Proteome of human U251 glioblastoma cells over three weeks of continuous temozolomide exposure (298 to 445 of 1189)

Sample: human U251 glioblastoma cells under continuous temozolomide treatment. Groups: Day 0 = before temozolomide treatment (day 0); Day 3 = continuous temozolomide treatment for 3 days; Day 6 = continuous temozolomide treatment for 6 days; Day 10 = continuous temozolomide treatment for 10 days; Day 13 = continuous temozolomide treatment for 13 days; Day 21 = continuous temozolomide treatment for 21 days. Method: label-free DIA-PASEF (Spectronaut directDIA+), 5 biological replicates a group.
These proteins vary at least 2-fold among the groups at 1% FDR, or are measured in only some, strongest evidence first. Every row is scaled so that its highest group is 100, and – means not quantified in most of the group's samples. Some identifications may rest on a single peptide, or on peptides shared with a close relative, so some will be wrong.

Synaptophysin-like protein 1 (SYPL1): Day 0 = 71, Day 3 = 40, Day 6 = 14, Day 10 = 42, Day 13 = 84, Day 21 = 100; Ubiquitin carboxyl-terminal hydrolase 11 (USP11): Day 0 = 48, Day 3 = 91, Day 6 = 100, Day 10 = 78, Day 13 = 75, Day 21 = 57; Dedicator of cytokinesis protein 6 (DOCK6): Day 0 = 60, Day 3 = 100, Day 6 = 98, Day 10 = 81, Day 13 = 75, Day 21 = 38; Cofilin-1 (CFL1): Day 0 = 95, Day 3 = 78, Day 6 = 26, Day 10 = 63, Day 13 = 87, Day 21 = 100; Protein SAAL1 (SAAL1): Day 0 = 65, Day 3 = 51, Day 6 = 24, Day 10 = 46, Day 13 = 61, Day 21 = 100; Hepatocyte growth factor (HGF): Day 0 = 9, Day 3 = 17, Day 6 = 11, Day 10 = 100, Day 13 = 53, Day 21 = 31; SLIT and NTRK-like protein 6 (SLITRK6): Day 0 = 21, Day 3 = 50, Day 6 = 100, Day 10 = 51, Day 13 = 30, Day 21 = 31; Plasmanylethanolamine desaturase 1 (PEDS1): Day 0 = 38, Day 3 = 51, Day 6 = 100, Day 10 = 73, Day 13 = 59, Day 21 = 52; Adenylate kinase isoenzyme 6 (AK6): Day 0 = 47, Day 3 = 52, Day 6 = 59, Day 10 = 58, Day 13 = 51, Day 21 = 100; Spermatogenesis-associated protein 20 (SPATA20): Day 0 = 64, Day 3 = 100, Day 6 = 81, Day 10 = 77, Day 13 = 84, Day 21 = 35; rRNA N(6)-adenosine-methyltransferase METTL5 (METTL5): Day 0 = 79, Day 3 = 40, Day 6 = 38, Day 10 = 50, Day 13 = 60, Day 21 = 100; tRNA pseudouridine synthase-like 1 (PUSL1): Day 0 = 48, Day 3 = 70, Day 6 = 100, Day 10 = 69, Day 13 = 55, Day 21 = 38.
Centromere protein R (ITGB3BP): Day 0 = 41, Day 3 = 72, Day 6 = 100, Day 10 = 36, Day 13 = 35, Day 21 = 24; Galectin-3 (LGALS3): Day 0 = 44, Day 3 = 60, Day 6 = 95, Day 10 = 93, Day 13 = 100, Day 21 = 59; Solute carrier family 25 member 44 (SLC25A44): Day 0 = 44, Day 3 = 64, Day 6 = 100, Day 10 = 73, Day 13 = 59, Day 21 = 32; Holliday junction recognition protein (HJURP): Day 0 = 52, Day 3 = 70, Day 6 = 100, Day 10 = 53, Day 13 = 45, Day 21 = 75; F-box/LRR-repeat protein 20 (FBXL20): Day 0 = 90, Day 3 = 88, Day 6 = 18, Day 10 = 66, Day 13 = 100, Day 21 = 90; NADH-ubiquinone oxidoreductase chain 4 (MT-ND4): Day 0 = 84, Day 3 = 91, Day 6 = 100, Day 10 = 66, Day 13 = 60, Day 21 = 30; Acyl-CoA dehydrogenase family member 11 (ACAD11): Day 0 = 65, Day 3 = 100, Day 6 = 97, Day 10 = 75, Day 13 = 74, Day 21 = 44; Phosphoinositide 3-kinase adapter protein 1 (PIK3AP1): Day 0 = 43, Day 3 = 78, Day 6 = 100, Day 10 = 79, Day 13 = 52, Day 21 = 39; Ras-related protein Rab-5B (RAB5B): Day 0 = 49, Day 3 = 20, Day 6 = 12, Day 10 = 26, Day 13 = 96, Day 21 = 100; Poly(rC)-binding protein 1 (PCBP1): Day 0 = 94, Day 3 = 64, Day 6 = 32, Day 10 = 31, Day 13 = 68, Day 21 = 100; Cyclin-dependent kinase 2-associated protein 1 (CDK2AP1): Day 0 = 96, Day 3 = 66, Day 6 = 35, Day 10 = 40, Day 13 = 67, Day 21 = 100; Glia-derived nexin (SERPINE2): Day 0 = 25, Day 3 = 25, Day 6 = 31, Day 10 = 41, Day 13 = 32, Day 21 = 100.
sn-1-specific diacylglycerol lipase ABHD11 (ABHD11): Day 0 = 38, Day 3 = 50, Day 6 = 100, Day 10 = 57, Day 13 = 55, Day 21 = 37; Ras-related protein Rab-6B (RAB6B): Day 0 = 44, Day 3 = 76, Day 6 = 100, Day 10 = 98, Day 13 = 92, Day 21 = 44; Cilia- and flagella-associated protein 58 (CFAP58): Day 0 = 30, Day 3 = 51, Day 6 = 100, Day 10 = 89, Day 13 = 44, Day 21 = 20; Ubiquitin-conjugating enzyme E2 C (UBE2C): Day 0 = 49, Day 3 = 45, Day 6 = 62, Day 10 = 53, Day 13 = 45, Day 21 = 100; Guanine nucleotide-binding protein G(o) subunit alpha (GNAO1): Day 0 = 72, Day 3 = 98, Day 6 = 100, Day 10 = 86, Day 13 = 80, Day 21 = 49; Gamma-glutamylaminecyclotransferase (GGACT): Day 0 = 35, Day 3 = 83, Day 6 = 100, Day 10 = 80, Day 13 = 50, Day 21 = –; 3-ketoacyl-CoA thiolase, mitochondrial (ACAA2): Day 0 = 53, Day 3 = 60, Day 6 = 85, Day 10 = 100, Day 13 = 74, Day 21 = 47; Serine/threonine-protein kinase Chk1 (CHEK1): Day 0 = 66, Day 3 = 48, Day 6 = 51, Day 10 = 54, Day 13 = 49, Day 21 = 100; Lipoamide acyltransferase component of branched-chain alpha-keto acid dehydrogenase complex, mitochondrial (DBT): Day 0 = 57, Day 3 = 79, Day 6 = 100, Day 10 = 97, Day 13 = 92, Day 21 = 46; Probable bifunctional dTTP/UTP pyrophosphatase/methyltransferase protein (ASMTL): Day 0 = 57, Day 3 = 100, Day 6 = 96, Day 10 = 78, Day 13 = 82, Day 21 = 41; DNA-directed RNA polymerase I subunit RPA12 (POLR1H): Day 0 = 82, Day 3 = 55, Day 6 = 15, Day 10 = 22, Day 13 = 66, Day 21 = 100; Nidogen-1 (NID1): Day 0 = 100, Day 3 = 61, Day 6 = 40, Day 10 = 43, Day 13 = 56, Day 21 = 51.
Alpha- and gamma-adaptin-binding protein p34 (AAGAB): Day 0 = 100, Day 3 = 81, Day 6 = 19, Day 10 = 57, Day 13 = 87, Day 21 = 91; LIM domain transcription factor LMO4 (LMO4): Day 0 = 100, Day 3 = 38, Day 6 = 36, Day 10 = 72, Day 13 = 66, Day 21 = 59; Aurora kinase A (AURKA): Day 0 = 44, Day 3 = 60, Day 6 = 100, Day 10 = 68, Day 13 = 52, Day 21 = 85; Synaptojanin-2 (SYNJ2): Day 0 = 45, Day 3 = 57, Day 6 = 72, Day 10 = 75, Day 13 = 76, Day 21 = 100; E3 ubiquitin-protein ligase RNF139 (RNF139): Day 0 = 100, Day 3 = 67, Day 6 = 18, Day 10 = 40, Day 13 = 57, Day 21 = 63; Dol-P-Man:Man(5)GlcNAc(2)-PP-Dol alpha-1,3-mannosyltransferase (ALG3): Day 0 = 100, Day 3 = 53, Day 6 = 25, Day 10 = 35, Day 13 = 73, Day 21 = 77; OTU domain-containing protein 5 (OTUD5): Day 0 = 41, Day 3 = 75, Day 6 = 100, Day 10 = 76, Day 13 = 53, Day 21 = 66; RNA cytidine acetyltransferase (NAT10): Day 0 = 87, Day 3 = 60, Day 6 = 50, Day 10 = 65, Day 13 = 70, Day 21 = 100; Nuclear respiratory factor 1 (NRF1): Day 0 = 77, Day 3 = 37, Day 6 = 27, Day 10 = 21, Day 13 = 48, Day 21 = 100; BRCA1-associated RING domain protein 1 (BARD1): Day 0 = 45, Day 3 = 100, Day 6 = 98, Day 10 = 64, Day 13 = 40, Day 21 = 46; Aldo-keto reductase family 1 member C3 (AKR1C3): Day 0 = 93, Day 3 = 88, Day 6 = 98, Day 10 = 90, Day 13 = 100, Day 21 = 39; Rhomboid-related protein 4 (RHBDD1): Day 0 = 51, Day 3 = 78, Day 6 = 100, Day 10 = 79, Day 13 = 65, Day 21 = 23.
Cyclin-dependent kinase 6 (CDK6): Day 0 = 60, Day 3 = 52, Day 6 = 37, Day 10 = 44, Day 13 = 53, Day 21 = 100; WW domain-containing oxidoreductase (WWOX): Day 0 = 57, Day 3 = 89, Day 6 = 100, Day 10 = 85, Day 13 = 75, Day 21 = 46; Acyl-CoA-binding domain-containing protein 7 (ACBD7): Day 0 = 49, Day 3 = 68, Day 6 = 100, Day 10 = 82, Day 13 = 73, Day 21 = 38; RNA polymerase I-specific transcription initiation factor RRN3 (RRN3): Day 0 = 38, Day 3 = 50, Day 6 = 100, Day 10 = 68, Day 13 = 51, Day 21 = 87; Histone deacetylase 3 (HDAC3): Day 0 = 100, Day 3 = 65, Day 6 = 39, Day 10 = 60, Day 13 = 76, Day 21 = 78; Cathepsin B (CTSB): Day 0 = 50, Day 3 = 65, Day 6 = 94, Day 10 = 100, Day 13 = 89, Day 21 = 66; Dynein light chain 1, cytoplasmic (DYNLL1): Day 0 = 100, Day 3 = 69, Day 6 = 35, Day 10 = 45, Day 13 = 72, Day 21 = 89; Phosphatidylinositol 4,5-bisphosphate 3-kinase catalytic subunit alpha isoform (PIK3CA): Day 0 = 95, Day 3 = 72, Day 6 = 33, Day 10 = 45, Day 13 = 75, Day 21 = 100; Protein S100-A16 (S100A16): Day 0 = 28, Day 3 = 53, Day 6 = 98, Day 10 = 100, Day 13 = 54, Day 21 = 44; Phosphoserine phosphatase (PSPH): Day 0 = 83, Day 3 = 100, Day 6 = 89, Day 10 = 71, Day 13 = 68, Day 21 = 49; Band 4.1-like protein 3 (EPB41L3): Day 0 = 48, Day 3 = 47, Day 6 = 50, Day 10 = 50, Day 13 = 67, Day 21 = 100; Protein-L-isoaspartate O-methyltransferase domain-containing protein 1 (PCMTD1): Day 0 = 100, Day 3 = 60, Day 6 = 53, Day 10 = 57, Day 13 = 80, Day 21 = 38.
Tubulin-specific chaperone E (TBCE): Day 0 = 88, Day 3 = 67, Day 6 = 29, Day 10 = 43, Day 13 = 73, Day 21 = 100; Pre-rRNA-processing protein TSR2 homolog (TSR2): Day 0 = 84, Day 3 = 59, Day 6 = 30, Day 10 = 68, Day 13 = 86, Day 21 = 100; Tricarboxylate transport protein, mitochondrial (SLC25A1): Day 0 = 74, Day 3 = 100, Day 6 = 100, Day 10 = 93, Day 13 = 96, Day 21 = 47; Cytochrome c oxidase copper chaperone (COX17): Day 0 = 76, Day 3 = 57, Day 6 = 28, Day 10 = 93, Day 13 = 98, Day 21 = 100; NADH dehydrogenase [ubiquinone] 1 beta subcomplex subunit 7 (NDUFB7): Day 0 = 75, Day 3 = 78, Day 6 = 100, Day 10 = 100, Day 13 = 72, Day 21 = 35; WD repeat-containing protein 43 (WDR43): Day 0 = 83, Day 3 = 54, Day 6 = 37, Day 10 = 60, Day 13 = 60, Day 21 = 100; Lysosomal acid glucosylceramidase (GBA1): Day 0 = 51, Day 3 = 73, Day 6 = 100, Day 10 = 81, Day 13 = 69, Day 21 = 42; PHD finger protein 1 (PHF1): Day 0 = 53, Day 3 = 78, Day 6 = 100, Day 10 = 76, Day 13 = 55, Day 21 = 41; Cytochrome c oxidase subunit 1 (MT-CO1): Day 0 = 93, Day 3 = 100, Day 6 = 90, Day 10 = 81, Day 13 = 92, Day 21 = 37; Hairy/enhancer-of-split related with YRPW motif protein 1 (HEY1): Day 0 = 100, Day 3 = 45, Day 6 = 30, Day 10 = 50, Day 13 = 68, Day 21 = 48; Reticulophagy regulator 1 (RETREG1): Day 0 = 16, Day 3 = 60, Day 6 = 100, Day 10 = 51, Day 13 = 44, Day 21 = 51; Vesicle-trafficking protein SEC22a (SEC22A): Day 0 = 97, Day 3 = 52, Day 6 = 22, Day 10 = 47, Day 13 = 93, Day 21 = 100.
Dephospho-CoA kinase domain-containing protein (DCAKD): Day 0 = 79, Day 3 = 100, Day 6 = 86, Day 10 = 84, Day 13 = 81, Day 21 = 47; NADH dehydrogenase [ubiquinone] iron-sulfur protein 4, mitochondrial (NDUFS4): Day 0 = 75, Day 3 = 80, Day 6 = 100, Day 10 = 80, Day 13 = 81, Day 21 = 41; PRELI domain-containing protein 1, mitochondrial (PRELID1): Day 0 = 39, Day 3 = 37, Day 6 = 40, Day 10 = 57, Day 13 = 50, Day 21 = 100; Abscission/NoCut checkpoint regulator (ZFYVE19): Day 0 = 49, Day 3 = 85, Day 6 = 100, Day 10 = 78, Day 13 = 66, Day 21 = 58; Flavin reductase (NADPH) (BLVRB): Day 0 = 54, Day 3 = 100, Day 6 = 88, Day 10 = 79, Day 13 = 66, Day 21 = 49; Coiled-coil domain-containing protein 83 (CCDC83): Day 0 = 55, Day 3 = 80, Day 6 = 93, Day 10 = 92, Day 13 = 100, Day 21 = 43; CD320 antigen (CD320): Day 0 = 73, Day 3 = 43, Day 6 = 28, Day 10 = 42, Day 13 = 54, Day 21 = 100; FMR1-interacting protein NUFIP1 (NUFIP1): Day 0 = 69, Day 3 = 49, Day 6 = 42, Day 10 = 42, Day 13 = 41, Day 21 = 100; Interferon-induced protein with tetratricopeptide repeats 3 (IFIT3): Day 0 = 36, Day 3 = 62, Day 6 = 80, Day 10 = 100, Day 13 = 79, Day 21 = 69; F-BAR and double SH3 domains protein 1 (FCHSD1): Day 0 = 42, Day 3 = 67, Day 6 = 100, Day 10 = 74, Day 13 = 73, Day 21 = 51; Ubiquitin-like protein 5 (UBL5): Day 0 = 79, Day 3 = 62, Day 6 = 25, Day 10 = 74, Day 13 = 71, Day 21 = 100; TBC1 domain family member 30 (TBC1D30): Day 0 = 15, Day 3 = 78, Day 6 = 100, Day 10 = 67, Day 13 = 29, Day 21 = –.
Calmegin (CLGN): Day 0 = 44, Day 3 = 89, Day 6 = 100, Day 10 = 82, Day 13 = 59, Day 21 = 46; Survival of motor neuron-related-splicing factor 30 (SMNDC1): Day 0 = 72, Day 3 = 60, Day 6 = 59, Day 10 = 43, Day 13 = 55, Day 21 = 100; Pleckstrin homology-like domain family A member 1 (PHLDA1): Day 0 = 100, Day 3 = 53, Day 6 = 40, Day 10 = 50, Day 13 = 66, Day 21 = 53; Glycerol-3-phosphate acyltransferase 3 (GPAT3): Day 0 = 54, Day 3 = 41, Day 6 = 40, Day 10 = 45, Day 13 = 44, Day 21 = 100; Insulin receptor substrate 2 (IRS2): Day 0 = 46, Day 3 = 66, Day 6 = 100, Day 10 = 72, Day 13 = 58, Day 21 = 47; Sestrin-3 (SESN3): Day 0 = 100, Day 3 = 65, Day 6 = 77, Day 10 = 70, Day 13 = 67, Day 21 = 38; DNA repair and recombination protein RAD54-like (RAD54L): Day 0 = 37, Day 3 = 100, Day 6 = 82, Day 10 = 53, Day 13 = 45, Day 21 = 44; Progranulin (GRN): Day 0 = 64, Day 3 = 62, Day 6 = 25, Day 10 = 95, Day 13 = 100, Day 21 = 67; Lipoprotein lipase (LPL): Day 0 = 19, Day 3 = 54, Day 6 = 100, Day 10 = 74, Day 13 = 34, Day 21 = 40; Coilin (COIL): Day 0 = 96, Day 3 = 66, Day 6 = 37, Day 10 = 53, Day 13 = 67, Day 21 = 100; Lysosome membrane protein 2 (SCARB2): Day 0 = 47, Day 3 = 63, Day 6 = 100, Day 10 = 92, Day 13 = 79, Day 21 = 48; Heme-binding protein 1 (HEBP1): Day 0 = 41, Day 3 = 72, Day 6 = 100, Day 10 = 78, Day 13 = 59, Day 21 = 39.
Histone H2A.Z (H2AZ1/H2AZ2): Day 0 = 100, Day 3 = 75, Day 6 = 36, Day 10 = 48, Day 13 = 86, Day 21 = 90; Protein YIPF4 (YIPF4): Day 0 = 100, Day 3 = 72, Day 6 = 39, Day 10 = 56, Day 13 = 83, Day 21 = 100; Adenosine 5'-monophosphoramidase HINT2 (HINT2): Day 0 = 41, Day 3 = 88, Day 6 = 100, Day 10 = 86, Day 13 = 57, Day 21 = 42; Proteasome assembly chaperone 3 (PSMG3): Day 0 = 33, Day 3 = 19, Day 6 = 11, Day 10 = 14, Day 13 = 12, Day 21 = 100; Syntaxin-3 (STX3): Day 0 = 36, Day 3 = 62, Day 6 = 93, Day 10 = 100, Day 13 = 65, Day 21 = 58; Cytochrome c oxidase subunit 5B, mitochondrial (COX5B): Day 0 = 92, Day 3 = 82, Day 6 = 100, Day 10 = 87, Day 13 = 76, Day 21 = 47; Claspin (CLSPN): Day 0 = 47, Day 3 = 73, Day 6 = 53, Day 10 = 52, Day 13 = 47, Day 21 = 100; Discoidin domain-containing receptor 2 (DDR2): Day 0 = 71, Day 3 = 100, Day 6 = 69, Day 10 = 55, Day 13 = 59, Day 21 = 44; Poliovirus receptor (PVR): Day 0 = 45, Day 3 = 66, Day 6 = 100, Day 10 = 93, Day 13 = 70, Day 21 = 69; T-complex protein 1 subunit alpha (TCP1): Day 0 = 81, Day 3 = 71, Day 6 = 45, Day 10 = 54, Day 13 = 64, Day 21 = 100; Cytochrome P450 4F2 (CYP4F2): Day 0 = 88, Day 3 = 75, Day 6 = 32, Day 10 = 56, Day 13 = 67, Day 21 = 100; Cytochrome b-c1 complex subunit Rieske, mitochondrial (UQCRFS1): Day 0 = 88, Day 3 = 85, Day 6 = 100, Day 10 = 88, Day 13 = 81, Day 21 = 49.
Protein NipSnap homolog 3A (NIPSNAP3A): Day 0 = 69, Day 3 = 93, Day 6 = 100, Day 10 = 99, Day 13 = 85, Day 21 = 47; DNA polymerase epsilon subunit 4 (POLE4): Day 0 = 99, Day 3 = 67, Day 6 = 23, Day 10 = 44, Day 13 = 72, Day 21 = 100; KH domain-containing, RNA-binding, signal transduction-associated protein 3 (KHDRBS3): Day 0 = 47, Day 3 = 58, Day 6 = 100, Day 10 = 66, Day 13 = 60, Day 21 = 57; Nucleolar protein 11 (NOL11): Day 0 = 78, Day 3 = 59, Day 6 = 44, Day 10 = 59, Day 13 = 65, Day 21 = 100; rRNA methyltransferase 2, mitochondrial (MRM2): Day 0 = 43, Day 3 = 80, Day 6 = 100, Day 10 = 72, Day 13 = 48, Day 21 = 31; Zinc finger X-chromosomal protein (ZFX): Day 0 = 100, Day 3 = 70, Day 6 = 24, Day 10 = 39, Day 13 = 74, Day 21 = 97; Probable RNA/DNA demethylase ALKBH6 (ALKBH6): Day 0 = 66, Day 3 = 56, Day 6 = 18, Day 10 = 62, Day 13 = 77, Day 21 = 100; E3 ubiquitin-protein ligase UHRF1 (UHRF1): Day 0 = 55, Day 3 = 76, Day 6 = 100, Day 10 = 73, Day 13 = 49, Day 21 = 68; Pyridoxine-5'-phosphate oxidase (PNPO): Day 0 = 49, Day 3 = 65, Day 6 = 100, Day 10 = 91, Day 13 = 74, Day 21 = 51; Argininosuccinate synthase (ASS1): Day 0 = 76, Day 3 = 100, Day 6 = 100, Day 10 = 65, Day 13 = 59, Day 21 = 46; Mitochondrial thiamine pyrophosphate carrier (SLC25A19): Day 0 = 46, Day 3 = 75, Day 6 = 100, Day 10 = 82, Day 13 = 55, Day 21 = 47; Mitochondrial genome maintenance exonuclease 1 (MGME1): Day 0 = 44, Day 3 = 58, Day 6 = 100, Day 10 = 72, Day 13 = 46, Day 21 = 42.
DALR anticodon-binding domain-containing protein 3 (DALRD3): Day 0 = 100, Day 3 = 38, Day 6 = 27, Day 10 = 45, Day 13 = 56, Day 21 = 54; Dynein axonemal heavy chain 17 (DNAH17): Day 0 = 38, Day 3 = 52, Day 6 = 100, Day 10 = 58, Day 13 = 44, Day 21 = 20; Mitochondrial intermembrane space import and assembly protein 40 (CHCHD4): Day 0 = 72, Day 3 = 93, Day 6 = 17, Day 10 = 92, Day 13 = 90, Day 21 = 100; NADH dehydrogenase [ubiquinone] 1 alpha subcomplex assembly factor 8 (NDUFAF8): Day 0 = 76, Day 3 = 87, Day 6 = 22, Day 10 = 73, Day 13 = 84, Day 21 = 100; Small kinetochore-associated protein (KNSTRN): Day 0 = 74, Day 3 = 43, Day 6 = 58, Day 10 = 67, Day 13 = 55, Day 21 = 100; Protein JTB (JTB): Day 0 = 100, Day 3 = 97, Day 6 = 23, Day 10 = 53, Day 13 = 92, Day 21 = 99; NADH dehydrogenase [ubiquinone] 1 alpha subcomplex subunit 13 (NDUFA13): Day 0 = 62, Day 3 = 78, Day 6 = 100, Day 10 = 67, Day 13 = 54, Day 21 = 42; Myelin-associated neurite-outgrowth inhibitor (FAM168B): Day 0 = 55, Day 3 = 43, Day 6 = 26, Day 10 = 23, Day 13 = 31, Day 21 = 100; Shugoshin 1 (SGO1): Day 0 = 40, Day 3 = 94, Day 6 = 100, Day 10 = 51, Day 13 = 48, Day 21 = 57; Protein LLP homolog (LLPH): Day 0 = 76, Day 3 = 56, Day 6 = 42, Day 10 = 54, Day 13 = 65, Day 21 = 100; E3 ubiquitin-protein ligase PDZRN3 (PDZRN3): Day 0 = 100, Day 3 = 71, Day 6 = 48, Day 10 = 55, Day 13 = 72, Day 21 = 34; Vitamin K epoxide reductase complex subunit 1-like protein 1 (VKORC1L1): Day 0 = 83, Day 3 = 41, Day 6 = 21, Day 10 = 38, Day 13 = 100, Day 21 = 95.
Ubiquitin-conjugating enzyme E2 B (UBE2B): Day 0 = 60, Day 3 = 47, Day 6 = 63, Day 10 = 78, Day 13 = 67, Day 21 = 100; KICSTOR complex protein kaptin (KPTN): Day 0 = 31, Day 3 = 51, Day 6 = 100, Day 10 = 45, Day 13 = 53, Day 21 = 47; Receptor expression-enhancing protein 2 (REEP2): Day 0 = 62, Day 3 = 100, Day 6 = 69, Day 10 = 65, Day 13 = 54, Day 21 = 30; Galectin-3-binding protein (LGALS3BP): Day 0 = 62, Day 3 = 49, Day 6 = 57, Day 10 = 88, Day 13 = 100, Day 21 = 47; Complement C1q tumor necrosis factor-related protein 1 (C1QTNF1): Day 0 = 62, Day 3 = 46, Day 6 = 39, Day 10 = 67, Day 13 = 100, Day 21 = 38; Neuronal-specific septin-3 (SEPTIN3): Day 0 = 48, Day 3 = 100, Day 6 = 97, Day 10 = 81, Day 13 = 81, Day 21 = 40; Voltage-dependent L-type calcium channel subunit beta-3 (CACNB3): Day 0 = 51, Day 3 = 100, Day 6 = 81, Day 10 = 48, Day 13 = 60, Day 21 = 29; Vesicle transport through interaction with t-SNAREs homolog 1A (VTI1A): Day 0 = 41, Day 3 = 98, Day 6 = 100, Day 10 = 83, Day 13 = 72, Day 21 = 74; Kelch-like protein 22 (KLHL22): Day 0 = 81, Day 3 = 100, Day 6 = 82, Day 10 = 75, Day 13 = 73, Day 21 = 40; Paralemmin-1 (PALM): Day 0 = 32, Day 3 = 92, Day 6 = 100, Day 10 = 69, Day 13 = 62, Day 21 = 46; Lambda-crystallin homolog (CRYL1): Day 0 = 83, Day 3 = 100, Day 6 = 66, Day 10 = 54, Day 13 = 97, Day 21 = 38; Protein Hook homolog 2 (HOOK2): Day 0 = 58, Day 3 = 100, Day 6 = 89, Day 10 = 83, Day 13 = 78, Day 21 = 41.
NAD-dependent protein deacetylase sirtuin-3, mitochondrial (SIRT3): Day 0 = 74, Day 3 = 100, Day 6 = 98, Day 10 = 78, Day 13 = 75, Day 21 = 47; Clustered mitochondria protein homolog (CLUH): Day 0 = 75, Day 3 = 62, Day 6 = 46, Day 10 = 65, Day 13 = 69, Day 21 = 100; Armadillo repeat-containing protein 10 (ARMC10): Day 0 = 57, Day 3 = 64, Day 6 = 33, Day 10 = 45, Day 13 = 74, Day 21 = 100; Cell division cycle-associated protein 3 (CDCA3): Day 0 = 41, Day 3 = 71, Day 6 = 100, Day 10 = 68, Day 13 = 50, Day 21 = 66.